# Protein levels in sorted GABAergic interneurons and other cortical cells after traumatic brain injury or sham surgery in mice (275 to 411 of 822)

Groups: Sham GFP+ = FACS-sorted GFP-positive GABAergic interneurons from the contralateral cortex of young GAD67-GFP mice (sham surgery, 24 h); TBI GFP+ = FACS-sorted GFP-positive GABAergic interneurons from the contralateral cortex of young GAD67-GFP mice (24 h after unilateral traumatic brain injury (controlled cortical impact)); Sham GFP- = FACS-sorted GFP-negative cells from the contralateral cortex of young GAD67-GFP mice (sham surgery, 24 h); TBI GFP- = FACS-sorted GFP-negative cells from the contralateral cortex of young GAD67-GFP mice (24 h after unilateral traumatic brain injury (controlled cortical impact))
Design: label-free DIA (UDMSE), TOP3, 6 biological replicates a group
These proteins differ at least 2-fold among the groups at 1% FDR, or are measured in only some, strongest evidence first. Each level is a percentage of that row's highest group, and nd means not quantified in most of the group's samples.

{"Gene": "Selenoh", "Description": "Selenoprotein H", "Sham GFP+": 94, "TBI GFP+": 100, "Sham GFP-": 38, "TBI GFP-": 42}
{"Gene": "Uba6", "Description": "Ubiquitin-like modifier-activating enzyme 6", "Sham GFP+": 16, "TBI GFP+": "nd", "Sham GFP-": 100, "TBI GFP-": 71}
{"Gene": "Sh3kbp1", "Description": "SH3 domain-containing kinase-binding protein 1", "Sham GFP+": 32, "TBI GFP+": 39, "Sham GFP-": 86, "TBI GFP-": 100}
{"Gene": "Slc3a2", "Description": "Amino acid transporter heavy chain SLC3A2", "Sham GFP+": 38, "TBI GFP+": 44, "Sham GFP-": 100, "TBI GFP-": 98}
{"Gene": "Nedd4", "Description": "E3 ubiquitin-protein ligase NEDD4", "Sham GFP+": 96, "TBI GFP+": 100, "Sham GFP-": 39, "TBI GFP-": 40}
{"Gene": "Mcm5", "Description": "DNA replication licensing factor MCM5", "Sham GFP+": 100, "TBI GFP+": 84, "Sham GFP-": 40, "TBI GFP-": 34}
{"Gene": "Tasor", "Description": "Protein TASOR", "Sham GFP+": 10, "TBI GFP+": "nd", "Sham GFP-": 65, "TBI GFP-": 100}
{"Gene": "Arf1", "Description": "ADP-ribosylation factor 1", "Sham GFP+": 42, "TBI GFP+": 35, "Sham GFP-": 100, "TBI GFP-": 90}
{"Gene": "Tspan7", "Description": "Tetraspanin-7", "Sham GFP+": 20, "TBI GFP+": "nd", "Sham GFP-": 100, "TBI GFP-": 88}
{"Gene": "Acss1", "Description": "Acetyl-coenzyme A synthetase 2-like, mitochondrial", "Sham GFP+": 30, "TBI GFP+": 30, "Sham GFP-": 100, "TBI GFP-": 98}
{"Gene": "Celf1", "Description": "CUGBP Elav-like family member 1", "Sham GFP+": 100, "TBI GFP+": 88, "Sham GFP-": 30, "TBI GFP-": 41}
{"Gene": "Rraga", "Description": "Ras-related GTP-binding protein A", "Sham GFP+": 97, "TBI GFP+": 100, "Sham GFP-": 27, "TBI GFP-": 27}
{"Gene": "Ahcyl2", "Description": "Putative adenosylhomocysteinase 3", "Sham GFP+": 27, "TBI GFP+": 30, "Sham GFP-": 100, "TBI GFP-": 85}
{"Gene": "Ldha", "Description": "L-lactate dehydrogenase A chain", "Sham GFP+": 41, "TBI GFP+": 38, "Sham GFP-": 100, "TBI GFP-": 97}
{"Gene": "Tpm4", "Description": "Tropomyosin alpha-4 chain", "Sham GFP+": 27, "TBI GFP+": 25, "Sham GFP-": 64, "TBI GFP-": 100}
{"Gene": "Clta", "Description": "Clathrin light chain A", "Sham GFP+": 44, "TBI GFP+": 44, "Sham GFP-": 100, "TBI GFP-": 100}
{"Gene": "Cltc", "Description": "Clathrin heavy chain 1", "Sham GFP+": 46, "TBI GFP+": 44, "Sham GFP-": 100, "TBI GFP-": 95}
{"Gene": "Idh2", "Description": "Isocitrate dehydrogenase [NADP], mitochondrial", "Sham GFP+": 42, "TBI GFP+": 36, "Sham GFP-": 100, "TBI GFP-": 93}
{"Gene": "Hdac2", "Description": "Histone deacetylase 2", "Sham GFP+": 100, "TBI GFP+": 92, "Sham GFP-": 47, "TBI GFP-": 48}
{"Gene": "Top1", "Description": "DNA topoisomerase 1", "Sham GFP+": 100, "TBI GFP+": 100, "Sham GFP-": 44, "TBI GFP-": 46}
{"Gene": "Ddx19a", "Description": "ATP-dependent RNA helicase DDX19A", "Sham GFP+": 100, "TBI GFP+": 73, "Sham GFP-": 36, "TBI GFP-": 35}
{"Gene": "Cst3", "Description": "Cystatin-C", "Sham GFP+": 36, "TBI GFP+": 50, "Sham GFP-": 100, "TBI GFP-": 92}
{"Gene": "Ap3b1", "Description": "AP-3 complex subunit beta-1", "Sham GFP+": 47, "TBI GFP+": 39, "Sham GFP-": 96, "TBI GFP-": 100}
{"Gene": "Stag3", "Description": "Cohesin subunit SA-3", "Sham GFP+": 60, "TBI GFP+": 100, "Sham GFP-": 21, "TBI GFP-": 21}
{"Gene": "Gusb", "Description": "Beta-glucuronidase", "Sham GFP+": 35, "TBI GFP+": 34, "Sham GFP-": 91, "TBI GFP-": 100}
{"Gene": "Myef2", "Description": "Myelin expression factor 2", "Sham GFP+": 97, "TBI GFP+": 100, "Sham GFP-": 47, "TBI GFP-": 45}
{"Gene": "Smarcd1", "Description": "SWI/SNF-related matrix-associated actin-dependent regulator of chromatin subfamily D member 1", "Sham GFP+": 100, "TBI GFP+": 93, "Sham GFP-": 43, "TBI GFP-": 50}
{"Gene": "Ush2A", "Description": "Usherin", "Sham GFP+": 78, "TBI GFP+": 100, "Sham GFP-": 14, "TBI GFP-": 18}
{"Gene": "Myof", "Description": "Myoferlin", "Sham GFP+": 82, "TBI GFP+": 100, "Sham GFP-": 13, "TBI GFP-": 19}
{"Gene": "Ctbp1", "Description": "C-terminal-binding protein 1", "Sham GFP+": 90, "TBI GFP+": 100, "Sham GFP-": 47, "TBI GFP-": 50}
{"Gene": "Rbm4b", "Description": "RNA-binding protein 4B", "Sham GFP+": 100, "TBI GFP+": 92, "Sham GFP-": 23, "TBI GFP-": "nd"}
{"Gene": "Acsl1", "Description": "Long-chain-fatty-acid--CoA ligase 1", "Sham GFP+": 34, "TBI GFP+": 34, "Sham GFP-": 100, "TBI GFP-": 94}
{"Gene": "Rigi", "Description": "Antiviral innate immune response receptor RIG-I", "Sham GFP+": 58, "TBI GFP+": 100, "Sham GFP-": 26, "TBI GFP-": 27}
{"Gene": "Prkdc", "Description": "DNA-dependent protein kinase catalytic subunit", "Sham GFP+": 94, "TBI GFP+": 100, "Sham GFP-": 23, "TBI GFP-": 32}
{"Gene": "Clasp1", "Description": "CLIP-associating protein 1", "Sham GFP+": 93, "TBI GFP+": 100, "Sham GFP-": 38, "TBI GFP-": 39}
{"Gene": "Ugp2", "Description": "UTP--glucose-1-phosphate uridylyltransferase", "Sham GFP+": 42, "TBI GFP+": 44, "Sham GFP-": 100, "TBI GFP-": 93}
{"Gene": "Acadvl", "Description": "Very long-chain specific acyl-CoA dehydrogenase, mitochondrial", "Sham GFP+": 36, "TBI GFP+": 40, "Sham GFP-": 93, "TBI GFP-": 100}
{"Gene": "Ddx3x", "Description": "ATP-dependent RNA helicase DDX3X", "Sham GFP+": 100, "TBI GFP+": 64, "Sham GFP-": 39, "TBI GFP-": 25}
{"Gene": "Marcksl1", "Description": "MARCKS-related protein", "Sham GFP+": 100, "TBI GFP+": 84, "Sham GFP-": 41, "TBI GFP-": 42}
{"Gene": "Tppp3", "Description": "Tubulin polymerization-promoting protein family member 3", "Sham GFP+": 29, "TBI GFP+": 41, "Sham GFP-": 100, "TBI GFP-": 91}
{"Gene": "Arsb", "Description": "Arylsulfatase B", "Sham GFP+": 33, "TBI GFP+": 38, "Sham GFP-": 100, "TBI GFP-": 83}
{"Gene": "Pdxk", "Description": "Pyridoxal kinase", "Sham GFP+": 26, "TBI GFP+": 18, "Sham GFP-": 100, "TBI GFP-": 94}
{"Gene": "Capn11", "Description": "Calpain-11", "Sham GFP+": 94, "TBI GFP+": 100, "Sham GFP-": 27, "TBI GFP-": 26}
{"Gene": "Fam50a", "Description": "Protein FAM50A", "Sham GFP+": 39, "TBI GFP+": 33, "Sham GFP-": 100, "TBI GFP-": 83}
{"Gene": "Arpc3", "Description": "Actin-related protein 2/3 complex subunit 3", "Sham GFP+": 41, "TBI GFP+": 35, "Sham GFP-": 100, "TBI GFP-": 88}
{"Gene": "Sfn", "Description": "14-3-3 protein sigma", "Sham GFP+": 24, "TBI GFP+": 56, "Sham GFP-": 84, "TBI GFP-": 100}
{"Gene": "Mcm6", "Description": "DNA replication licensing factor MCM6", "Sham GFP+": 100, "TBI GFP+": 98, "Sham GFP-": 23, "TBI GFP-": 32}
{"Gene": "Ube2v1", "Description": "Ubiquitin-conjugating enzyme E2 variant 1", "Sham GFP+": 51, "TBI GFP+": 44, "Sham GFP-": 48, "TBI GFP-": 100}
{"Gene": "Loxhd1", "Description": "Lipoxygenase homology domain-containing protein 1", "Sham GFP+": 35, "TBI GFP+": 23, "Sham GFP-": 100, "TBI GFP-": 98}
{"Gene": "Mtarc2", "Description": "Mitochondrial amidoxime reducing component 2", "Sham GFP+": 35, "TBI GFP+": 30, "Sham GFP-": 93, "TBI GFP-": 100}
{"Gene": "Nat10", "Description": "RNA cytidine acetyltransferase", "Sham GFP+": 98, "TBI GFP+": 100, "Sham GFP-": 28, "TBI GFP-": 42}
{"Gene": "Eef1a2", "Description": "Elongation factor 1-alpha 2", "Sham GFP+": 78, "TBI GFP+": 100, "Sham GFP-": 55, "TBI GFP-": 45}
{"Gene": "Hba", "Description": "Hemoglobin subunit alpha", "Sham GFP+": 18, "TBI GFP+": 25, "Sham GFP-": 100, "TBI GFP-": 71}
{"Gene": "Hmox2", "Description": "Heme oxygenase 2", "Sham GFP+": 45, "TBI GFP+": 45, "Sham GFP-": 95, "TBI GFP-": 100}
{"Gene": "Pfn1", "Description": "Profilin-1", "Sham GFP+": 41, "TBI GFP+": 44, "Sham GFP-": 96, "TBI GFP-": 100}
{"Gene": "Plce1", "Description": "1-phosphatidylinositol 4,5-bisphosphate phosphodiesterase epsilon-1", "Sham GFP+": 38, "TBI GFP+": 32, "Sham GFP-": 100, "TBI GFP-": 83}
{"Gene": "Ptbp3", "Description": "Polypyrimidine tract-binding protein 3", "Sham GFP+": 37, "TBI GFP+": 32, "Sham GFP-": 100, "TBI GFP-": 97}
{"Gene": "Kif5a", "Description": "Kinesin heavy chain isoform 5A", "Sham GFP+": 23, "TBI GFP+": 30, "Sham GFP-": 90, "TBI GFP-": 100}
{"Gene": "Rnpep", "Description": "Aminopeptidase B", "Sham GFP+": 38, "TBI GFP+": 41, "Sham GFP-": 100, "TBI GFP-": 87}
{"Gene": "Usp25", "Description": "Ubiquitin carboxyl-terminal hydrolase 25", "Sham GFP+": 90, "TBI GFP+": 100, "Sham GFP-": 27, "TBI GFP-": 34}
{"Gene": "Myh14", "Description": "Myosin-14", "Sham GFP+": 100, "TBI GFP+": 85, "Sham GFP-": 31, "TBI GFP-": 32}
{"Gene": "Pfn2", "Description": "Profilin-2", "Sham GFP+": 97, "TBI GFP+": 100, "Sham GFP-": 34, "TBI GFP-": 30}
{"Gene": "Cnrip1", "Description": "CB1 cannabinoid receptor-interacting protein 1", "Sham GFP+": 79, "TBI GFP+": 100, "Sham GFP-": 28, "TBI GFP-": 43}
{"Gene": "Gripap1", "Description": "GRIP1-associated protein 1", "Sham GFP+": 23, "TBI GFP+": 20, "Sham GFP-": 100, "TBI GFP-": 77}
{"Gene": "Ddah2", "Description": "Putative hydrolase DDAH2", "Sham GFP+": 100, "TBI GFP+": 80, "Sham GFP-": 38, "TBI GFP-": 38}
{"Gene": "Ilk", "Description": "Scaffold protein ILK", "Sham GFP+": 47, "TBI GFP+": 37, "Sham GFP-": 85, "TBI GFP-": 100}
{"Gene": "Dock7", "Description": "Dedicator of cytokinesis protein 7", "Sham GFP+": 100, "TBI GFP+": 93, "Sham GFP-": 35, "TBI GFP-": 37}
{"Gene": "Atxn10", "Description": "Ataxin-10", "Sham GFP+": 100, "TBI GFP+": 92, "Sham GFP-": 46, "TBI GFP-": 52}
{"Gene": "Ak2", "Description": "Adenylate kinase 2, mitochondrial", "Sham GFP+": 37, "TBI GFP+": 51, "Sham GFP-": 100, "TBI GFP-": 94}
{"Gene": "Gna13", "Description": "Guanine nucleotide-binding protein subunit alpha-13", "Sham GFP+": 41, "TBI GFP+": 47, "Sham GFP-": 95, "TBI GFP-": 100}
{"Gene": "Ptpn1", "Description": "Tyrosine-protein phosphatase non-receptor type 1", "Sham GFP+": 48, "TBI GFP+": 44, "Sham GFP-": 80, "TBI GFP-": 100}
{"Gene": "Atp10d", "Description": "Phospholipid-transporting ATPase VD", "Sham GFP+": 96, "TBI GFP+": 100, "Sham GFP-": 20, "TBI GFP-": 41}
{"Gene": "Cdc42ep4", "Description": "Cdc42 effector protein 4", "Sham GFP+": 30, "TBI GFP+": 25, "Sham GFP-": 94, "TBI GFP-": 100}
{"Gene": "Dcakd", "Description": "Dephospho-CoA kinase domain-containing protein", "Sham GFP+": 100, "TBI GFP+": 86, "Sham GFP-": 39, "TBI GFP-": 35}
{"Gene": "Pebp1", "Description": "Phosphatidylethanolamine-binding protein 1", "Sham GFP+": 100, "TBI GFP+": 98, "Sham GFP-": 35, "TBI GFP-": 44}
{"Gene": "Rps16", "Description": "Small ribosomal subunit protein uS9", "Sham GFP+": 100, "TBI GFP+": 95, "Sham GFP-": 43, "TBI GFP-": 40}
{"Gene": "Gdi1", "Description": "Rab GDP dissociation inhibitor alpha", "Sham GFP+": 100, "TBI GFP+": 90, "Sham GFP-": 47, "TBI GFP-": 47}
{"Gene": "Lta4h", "Description": "Leukotriene A-4 hydrolase", "Sham GFP+": 95, "TBI GFP+": 100, "Sham GFP-": 30, "TBI GFP-": 38}
{"Gene": "Acta2", "Description": "Actin, aortic smooth muscle", "Sham GFP+": 59, "TBI GFP+": 39, "Sham GFP-": 100, "TBI GFP-": 85}
{"Gene": "Psme4", "Description": "Proteasome activator complex subunit 4", "Sham GFP+": 24, "TBI GFP+": 39, "Sham GFP-": 90, "TBI GFP-": 100}
{"Gene": "Myh7b", "Description": "Myosin-7B", "Sham GFP+": 16, "TBI GFP+": "nd", "Sham GFP-": 100, "TBI GFP-": 74}
{"Gene": "Cpe", "Description": "Carboxypeptidase E", "Sham GFP+": 28, "TBI GFP+": 31, "Sham GFP-": 100, "TBI GFP-": 63}
{"Gene": "Stx7", "Description": "Syntaxin-7", "Sham GFP+": 47, "TBI GFP+": 44, "Sham GFP-": 93, "TBI GFP-": 100}
{"Gene": "Fkbp4", "Description": "Peptidyl-prolyl cis-trans isomerase FKBP4", "Sham GFP+": 94, "TBI GFP+": 100, "Sham GFP-": 29, "TBI GFP-": 29}
{"Gene": "Cav1", "Description": "Caveolin-1", "Sham GFP+": 22, "TBI GFP+": 17, "Sham GFP-": 94, "TBI GFP-": 100}
{"Gene": "Clint1", "Description": "Clathrin interactor 1", "Sham GFP+": 46, "TBI GFP+": 40, "Sham GFP-": 95, "TBI GFP-": 100}
{"Gene": "Pon2", "Description": "Serum paraoxonase/arylesterase 2", "Sham GFP+": "nd", "TBI GFP+": 24, "Sham GFP-": 88, "TBI GFP-": 100}
{"Gene": "Serpinb6", "Description": "Serpin B6", "Sham GFP+": 44, "TBI GFP+": 38, "Sham GFP-": 88, "TBI GFP-": 100}
{"Gene": "Pdcd6ip", "Description": "Programmed cell death 6-interacting protein", "Sham GFP+": 40, "TBI GFP+": 39, "Sham GFP-": 95, "TBI GFP-": 100}
{"Gene": "Ubqln4", "Description": "Ubiquilin-4", "Sham GFP+": 16, "TBI GFP+": 25, "Sham GFP-": 100, "TBI GFP-": 67}
{"Gene": "Gpx4", "Description": "Phospholipid hydroperoxide glutathione peroxidase GPX4", "Sham GFP+": 29, "TBI GFP+": 37, "Sham GFP-": 80, "TBI GFP-": 100}
{"Gene": "Hadh", "Description": "Hydroxyacyl-coenzyme A dehydrogenase, mitochondrial", "Sham GFP+": 36, "TBI GFP+": 32, "Sham GFP-": 100, "TBI GFP-": 96}
{"Gene": "Pbrm1", "Description": "Protein polybromo-1", "Sham GFP+": 80, "TBI GFP+": 100, "Sham GFP-": 19, "TBI GFP-": 31}
{"Gene": "Gstm6", "Description": "Glutathione S-transferase Mu 6", "Sham GFP+": 76, "TBI GFP+": 100, "Sham GFP-": 46, "TBI GFP-": 34}
{"Gene": "Pgd", "Description": "6-phosphogluconate dehydrogenase, decarboxylating", "Sham GFP+": 47, "TBI GFP+": 41, "Sham GFP-": 100, "TBI GFP-": 93}
{"Gene": "Rlbp1", "Description": "Retinaldehyde-binding protein 1", "Sham GFP+": 94, "TBI GFP+": 100, "Sham GFP-": 33, "TBI GFP-": 42}
{"Gene": "Mycbp2", "Description": "E3 ubiquitin-protein ligase MYCBP2", "Sham GFP+": 100, "TBI GFP+": 97, "Sham GFP-": 33, "TBI GFP-": 35}
{"Gene": "Sncb", "Description": "Beta-synuclein", "Sham GFP+": 61, "TBI GFP+": 100, "Sham GFP-": 16, "TBI GFP-": 31}
{"Gene": "Dock11", "Description": "Dedicator of cytokinesis protein 11", "Sham GFP+": 34, "TBI GFP+": 27, "Sham GFP-": 100, "TBI GFP-": 98}
{"Gene": "Rpl38", "Description": "Large ribosomal subunit protein eL38", "Sham GFP+": 96, "TBI GFP+": 100, "Sham GFP-": 27, "TBI GFP-": 35}
{"Gene": "Ilf3", "Description": "Interleukin enhancer-binding factor 3", "Sham GFP+": 100, "TBI GFP+": 92, "Sham GFP-": 49, "TBI GFP-": 52}
{"Gene": "Septin9", "Description": "Septin-9", "Sham GFP+": 33, "TBI GFP+": 28, "Sham GFP-": 90, "TBI GFP-": 100}
{"Gene": "Stat3", "Description": "Signal transducer and activator of transcription 3", "Sham GFP+": 31, "TBI GFP+": 42, "Sham GFP-": 90, "TBI GFP-": 100}
{"Gene": "Ndrg3", "Description": "Protein NDRG3", "Sham GFP+": 100, "TBI GFP+": 88, "Sham GFP-": 40, "TBI GFP-": 48}
{"Gene": "Fermt2", "Description": "Fermitin family homolog 2", "Sham GFP+": 37, "TBI GFP+": 39, "Sham GFP-": 87, "TBI GFP-": 100}
{"Gene": "Lap3", "Description": "Cytosol aminopeptidase", "Sham GFP+": 43, "TBI GFP+": 46, "Sham GFP-": 100, "TBI GFP-": 96}
{"Gene": "Dbnl", "Description": "Drebrin-like protein", "Sham GFP+": 45, "TBI GFP+": 47, "Sham GFP-": 100, "TBI GFP-": 97}
{"Gene": "Nr3c1", "Description": "Glucocorticoid receptor", "Sham GFP+": 38, "TBI GFP+": 50, "Sham GFP-": 100, "TBI GFP-": 100}
{"Gene": "Tsn", "Description": "Translin", "Sham GFP+": 100, "TBI GFP+": 72, "Sham GFP-": 36, "TBI GFP-": 33}
{"Gene": "Sec23b", "Description": "Protein transport protein Sec23B", "Sham GFP+": 53, "TBI GFP+": 37, "Sham GFP-": 100, "TBI GFP-": 82}
{"Gene": "Ufl1", "Description": "E3 UFM1-protein ligase 1", "Sham GFP+": 30, "TBI GFP+": 36, "Sham GFP-": 100, "TBI GFP-": 90}
{"Gene": "Fam169a", "Description": "Soluble lamin-associated protein of 75 kDa", "Sham GFP+": 100, "TBI GFP+": 91, "Sham GFP-": 33, "TBI GFP-": 30}
{"Gene": "Krt7", "Description": "Keratin, type II cytoskeletal 7", "Sham GFP+": 23, "TBI GFP+": 25, "Sham GFP-": 80, "TBI GFP-": 100}
{"Gene": "Mcm2", "Description": "DNA replication licensing factor MCM2", "Sham GFP+": 100, "TBI GFP+": 86, "Sham GFP-": 39, "TBI GFP-": 36}
{"Gene": "Tmod3", "Description": "Tropomodulin-3", "Sham GFP+": 31, "TBI GFP+": 33, "Sham GFP-": 100, "TBI GFP-": 85}
{"Gene": "Cog1", "Description": "Conserved oligomeric Golgi complex subunit 1", "Sham GFP+": 72, "TBI GFP+": 100, "Sham GFP-": 25, "TBI GFP-": 20}
{"Gene": "Ly75", "Description": "Lymphocyte antigen 75", "Sham GFP+": 98, "TBI GFP+": 100, "Sham GFP-": 31, "TBI GFP-": 44}
{"Gene": "Sh3bgrl", "Description": "Adapter Sh3bgrl", "Sham GFP+": 98, "TBI GFP+": 100, "Sham GFP-": 43, "TBI GFP-": 43}
{"Gene": "Ofd1", "Description": "Centriole and centriolar satellite protein OFD1", "Sham GFP+": 16, "TBI GFP+": 20, "Sham GFP-": 100, "TBI GFP-": 60}
{"Gene": "Ssr1", "Description": "Translocon-associated protein subunit alpha", "Sham GFP+": 22, "TBI GFP+": 34, "Sham GFP-": 100, "TBI GFP-": 84}
{"Gene": "Prkar2a", "Description": "cAMP-dependent protein kinase type II-alpha regulatory subunit", "Sham GFP+": 41, "TBI GFP+": 41, "Sham GFP-": 99, "TBI GFP-": 100}
{"Gene": "Oat", "Description": "Ornithine aminotransferase, mitochondrial", "Sham GFP+": 31, "TBI GFP+": 44, "Sham GFP-": 77, "TBI GFP-": 100}
{"Gene": "Gsr", "Description": "Glutathione reductase, mitochondrial", "Sham GFP+": 32, "TBI GFP+": 40, "Sham GFP-": 91, "TBI GFP-": 100}
{"Gene": "H1-3", "Description": "Histone H1.3", "Sham GFP+": 100, "TBI GFP+": 86, "Sham GFP-": 44, "TBI GFP-": 62}
{"Gene": "Zfyve16", "Description": "Zinc finger FYVE domain-containing protein 16", "Sham GFP+": 100, "TBI GFP+": 95, "Sham GFP-": 38, "TBI GFP-": 31}
{"Gene": "Stip1", "Description": "Stress-induced-phosphoprotein 1", "Sham GFP+": 93, "TBI GFP+": 100, "Sham GFP-": 46, "TBI GFP-": 59}
{"Gene": "Cbx5", "Description": "Chromobox protein homolog 5", "Sham GFP+": 95, "TBI GFP+": 100, "Sham GFP-": 32, "TBI GFP-": 33}
{"Gene": "Endod1", "Description": "Endonuclease domain-containing 1 protein", "Sham GFP+": 39, "TBI GFP+": 45, "Sham GFP-": 100, "TBI GFP-": 89}
{"Gene": "Lrba", "Description": "Lipopolysaccharide-responsive and beige-like anchor protein", "Sham GFP+": 42, "TBI GFP+": 38, "Sham GFP-": 100, "TBI GFP-": 90}
{"Gene": "Gdap1l1", "Description": "Ganglioside-induced differentiation-associated protein 1-like 1", "Sham GFP+": 100, "TBI GFP+": 91, "Sham GFP-": 41, "TBI GFP-": 36}
{"Gene": "Ndrg2", "Description": "Protein NDRG2", "Sham GFP+": 41, "TBI GFP+": 44, "Sham GFP-": 99, "TBI GFP-": 100}
{"Gene": "Gda", "Description": "Guanine deaminase", "Sham GFP+": 15, "TBI GFP+": "nd", "Sham GFP-": 100, "TBI GFP-": 98}
{"Gene": "Pygb", "Description": "Glycogen phosphorylase, brain form", "Sham GFP+": 42, "TBI GFP+": 53, "Sham GFP-": 100, "TBI GFP-": 88}
{"Gene": "Lsm3", "Description": "U6 snRNA-associated Sm-like protein LSm3", "Sham GFP+": 72, "TBI GFP+": 100, "Sham GFP-": 28, "TBI GFP-": 32}
{"Gene": "Slc27a1", "Description": "Long-chain fatty acid transport protein 1", "Sham GFP+": 32, "TBI GFP+": 62, "Sham GFP-": 100, "TBI GFP-": 97}
{"Gene": "Rcn1", "Description": "Reticulocalbin-1", "Sham GFP+": 97, "TBI GFP+": 100, "Sham GFP-": 36, "TBI GFP-": 47}
{"Gene": "Epn1", "Description": "Epsin-1", "Sham GFP+": 46, "TBI GFP+": 45, "Sham GFP-": 100, "TBI GFP-": 78}